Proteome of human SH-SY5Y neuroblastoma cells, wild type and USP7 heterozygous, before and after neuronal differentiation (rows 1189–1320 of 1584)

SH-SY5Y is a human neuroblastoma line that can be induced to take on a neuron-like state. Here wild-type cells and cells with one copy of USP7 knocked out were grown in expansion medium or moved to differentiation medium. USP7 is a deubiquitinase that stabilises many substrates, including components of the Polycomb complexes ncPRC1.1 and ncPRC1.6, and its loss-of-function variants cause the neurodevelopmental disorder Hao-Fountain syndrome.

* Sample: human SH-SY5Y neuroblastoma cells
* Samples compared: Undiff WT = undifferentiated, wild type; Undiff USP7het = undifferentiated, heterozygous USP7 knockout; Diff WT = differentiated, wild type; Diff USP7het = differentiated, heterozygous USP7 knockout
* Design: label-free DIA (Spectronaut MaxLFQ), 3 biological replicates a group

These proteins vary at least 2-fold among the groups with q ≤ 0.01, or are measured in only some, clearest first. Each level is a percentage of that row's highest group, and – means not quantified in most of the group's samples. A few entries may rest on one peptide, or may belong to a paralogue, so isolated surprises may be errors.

symbol	protein name	Undiff WT	Undiff USP7het	Diff WT	Diff USP7het
GTF2F1	General transcription factor IIF subunit 1	100	74	77	48
ARL2BP	ADP-ribosylation factor-like protein 2-binding protein	48	66	94	100
MAPK8	Mitogen-activated protein kinase 8	44	53	100	98
CHRM3	Muscarinic acetylcholine receptor M3	–	–	100	28
CPSF4	Cleavage and polyadenylation specificity factor subunit 4	33	51	64	100
SLC25A46	Mitochondrial outer membrane protein SLC25A46	34	–	100	99
MVD	Diphosphomevalonate decarboxylase	47	63	88	100
CUL4A	Cullin-4A	100	97	48	52
SLC39A14	Metal cation symporter ZIP14	100	96	37	33
TMEM35B	Transmembrane protein 35B	68	100	26	48
AP2S1	AP-2 complex subunit sigma	74	100	43	41
CRELD1	Isoform of Q96HD1, protein disulfide-isomerase	–	31	77	100
NME6	Nucleoside diphosphate kinase 6	42	42	81	100
NCALD	Neurocalcin-delta	25	–	100	80
BAD	Bcl2-associated agonist of cell death	40	33	100	86
COL6A2	Collagen alpha-2(VI) chain	68	100	31	53
CCNYL1	Cyclin-Y-like protein 1	29	41	61	100
UBE2Z	Ubiquitin-conjugating enzyme E2 Z	31	77	100	96
VPS33A	Vacuolar protein sorting-associated protein 33A	43	38	76	100
MYO18A	Unconventional myosin-XVIIIa	58	49	100	95
PCCA	Propionyl-CoA carboxylase alpha chain, mitochondrial	46	45	100	94
SMG6	Telomerase-binding protein EST1A	41	38	100	87
SPATS2L	SPATS2-like protein	32	89	100	92
MTPAP	Poly(A) RNA polymerase, mitochondrial	100	74	52	49
BSDC1	BSD domain-containing protein 1	35	50	100	94
ARL1	ADP-ribosylation factor-like protein 1	80	100	48	44
ATP6V0A2	V-type proton ATPase 116 kDa subunit a 2	90	100	35	–
BCAP29	B-cell receptor-associated protein 29	34	55	100	98
NUMB	Protein numb homolog	100	96	49	57
RTL8C	Retrotransposon Gag-like protein 8C	39	51	100	86
SLC30A7	Zinc transporter 7	61	100	38	37
FHL3	Four and a half LIM domains protein 3	82	100	42	37
RFC1	Replication factor C subunit 1	100	83	59	49
MEX3D	RNA-binding protein MEX3D	35	49	100	88
OXNAD1	Oxidoreductase NAD-binding domain-containing protein 1	100	66	32	–
TMEM205	Transmembrane protein 205	35	36	94	100
FLAD1	FAD synthase	58	48	100	85
MAD2L1BP	MAD2L1-binding protein	25	67	45	100
DNAAF10	Dynein axonemal assembly factor 10	100	96	48	69
BOP1	Ribosome biogenesis protein BOP1	100	99	51	48
GYG1	Glycogenin-1	54	100	42	63
IFT140	Intraflagellar transport protein 140 homolog	59	93	33	100
DTX3	Probable E3 ubiquitin-protein ligase DTX3	49	40	97	100
SETD1A	Histone-lysine N-methyltransferase SETD1A	42	48	79	100
RTF2	Replication termination factor 2	100	77	55	40
IFT88	Intraflagellar transport protein 88 homolog	42	53	72	100
NHERF2	Na(+)/H(+) exchange regulatory cofactor NHE-RF2	100	100	29	80
LRRC8C	Volume-regulated anion channel subunit LRRC8C	83	100	30	38
SPARC	SPARC	46	100	30	61
CNRIP1	CB1 cannabinoid receptor-interacting protein 1	50	57	100	97
DNM3	Dynamin-3	37	32	58	100
YJU2	Splicing factor YJU2	100	93	38	51
SHC1	SHC-transforming protein 1	100	93	41	–
ATP1A3	Sodium/potassium-transporting ATPase subunit alpha-3	–	–	100	54
ACAD8	Isobutyryl-CoA dehydrogenase, mitochondrial	47	60	86	100
ZCCHC8	Zinc finger CCHC domain-containing protein 8	48	44	80	100
ARHGEF18	Rho guanine nucleotide exchange factor 18	31	66	91	100
COASY	Bifunctional coenzyme A synthase	78	100	50	45
NUP37	Nucleoporin Nup37	100	83	49	53
BNIP3L	BCL2/adenovirus E1B 19 kDa protein-interacting protein 3-like	39	50	92	100
LPGAT1	Acyl-CoA:lysophosphatidylglycerol acyltransferase 1	40	46	84	100
PI4KB	Phosphatidylinositol 4-kinase beta	34	57	74	100
ING1	Inhibitor of growth protein 1	79	70	100	40
SNX15	Sorting nexin-15	55	32	99	100
FAM171A2	Protein FAM171A2	57	29	100	96
CLPTM1L	Isoform of Q96KA5, Cisplatin resistance related protein CRR9p, isoform CRA_c	82	100	61	49
NECAP1	Adaptin ear-binding coat-associated protein 1	36	50	81	100
RPIA	Ribose-5-phosphate isomerase	87	100	38	50
ARHGAP12	Rho GTPase-activating protein 12	33	54	100	84
RCOR1	REST corepressor 1	100	89	46	45
NELFE	Negative elongation factor E	58	42	100	89
MRM3	rRNA methyltransferase 3, mitochondrial	100	99	52	36
PALM	Paralemmin-1	40	47	100	79
BLVRB	Flavin reductase (NADPH)	45	66	71	100
RRS1	Ribosome biogenesis regulatory protein homolog	100	69	60	50
ROCK1	Rho-associated protein kinase 1	67	45	98	100
CFAP298	Cilia- and flagella-associated protein 298	100	82	48	40
ZC3H8	Zinc finger CCCH domain-containing protein 8	100	82	31	–
CIT	Citron Rho-interacting kinase	41	50	76	100
ARL8B	ADP-ribosylation factor-like protein 8B	43	37	100	97
NKTR	NK-tumor recognition protein	47	70	36	100
TMSB4X	Thymosin beta-4	45	63	100	54
REXO2	Oligoribonuclease, mitochondrial	73	100	47	58
ALDH5A1	Succinate-semialdehyde dehydrogenase, mitochondrial	48	62	99	100
EXOC6	Exocyst complex component 6	53	40	94	100
PSMB1	Proteasome subunit beta type-1	48	65	100	97
MCTS1	Malignant T-cell-amplified sequence 1	100	92	46	46
LSM7	U6 snRNA-associated Sm-like protein LSm7	62	50	79	100
DGCR8	Microprocessor complex subunit DGCR8	36	68	44	100
CNPY4	Protein canopy homolog 4	50	100	45	69
DDX49	Probable ATP-dependent RNA helicase DDX49	96	100	50	45
PRPF38A	Pre-mRNA-splicing factor 38A	90	100	64	44
SNX24	Sorting nexin-24	35	38	100	53
GFM2	Ribosome-releasing factor 2, mitochondrial	54	44	83	100
WDFY1	WD repeat and FYVE domain-containing protein 1	77	100	45	45
PPP6C	Serine/threonine-protein phosphatase 6 catalytic subunit	100	86	50	38
DSCC1	Sister chromatid cohesion protein DCC1	100	97	30	75
RAB3D	Ras-related protein Rab-3D	50	35	80	100
INPP1	Inositol polyphosphate 1-phosphatase	33	46	56	100
PARD3	Partitioning defective 3 homolog	50	50	100	84
NOL7	U3 small nucleolar RNA-associated protein NOL7	87	100	59	44
RIC8A	Chaperone Ric-8A	49	60	100	91
SMARCD3	SWI/SNF-related matrix-associated actin-dependent regulator of chromatin subfamily D member 3	38	100	53	81
GALC	Galactocerebrosidase	43	70	89	100
ELOVL5	Very long chain fatty acid elongase 5	100	81	100	36
CHD1	Chromodomain-helicase-DNA-binding protein 1	93	100	49	59
TBC1D20	TBC1 domain family member 20	32	30	47	100
PBX2	Pre-B-cell leukemia transcription factor 2	34	37	60	100
BLOC1S2	Biogenesis of lysosome-related organelles complex 1 subunit 2	41	35	67	100
RSU1	Ras suppressor protein 1	100	94	51	47
TST	Thiosulfate sulfurtransferase	81	100	38	42
QSOX2	Sulfhydryl oxidase 2	100	93	48	52
ANAPC4	Anaphase-promoting complex subunit 4	100	90	43	52
IL19	Interleukin-19	100	81	29	–
MKRN2	E3 ubiquitin-protein ligase makorin-2	100	100	44	56
DNAJC19	Mitochondrial import inner membrane translocase subunit TIM14	40	45	76	100
DCLK2	Serine/threonine-protein kinase DCLK2	52	38	100	88
CHID1	Chitinase domain-containing protein 1	84	100	53	43
PRKACA	cAMP-dependent protein kinase catalytic subunit alpha	48	100	40	83
VPS18	Vacuolar protein sorting-associated protein 18 homolog	48	59	100	96
ZBED1	E3 SUMO-protein ligase ZBED1	44	53	84	100
PRC1	Protein regulator of cytokinesis 1	67	49	90	100
ALKBH4	Alpha-ketoglutarate-dependent dioxygenase alkB homolog 4	41	58	52	100
ATP11C	Phospholipid-transporting ATPase IG	76	100	40	78
GPT2	Alanine aminotransferase 2	91	100	46	39
MFF	Mitochondrial fission factor	36	30	52	100
HELZ	Probable helicase with zinc finger domain	69	100	33	53
MGA	MAX gene-associated protein	100	68	31	–
HSPA4L	Heat shock 70 kDa protein 4L	81	41	100	55
JMJD6	Bifunctional arginine demethylase and lysyl-hydroxylase JMJD6	100	77	65	45
ABCB8	Mitochondrial potassium channel ATP-binding subunit	100	99	38	64
CCDC25	Coiled-coil domain-containing protein 25	81	100	41	64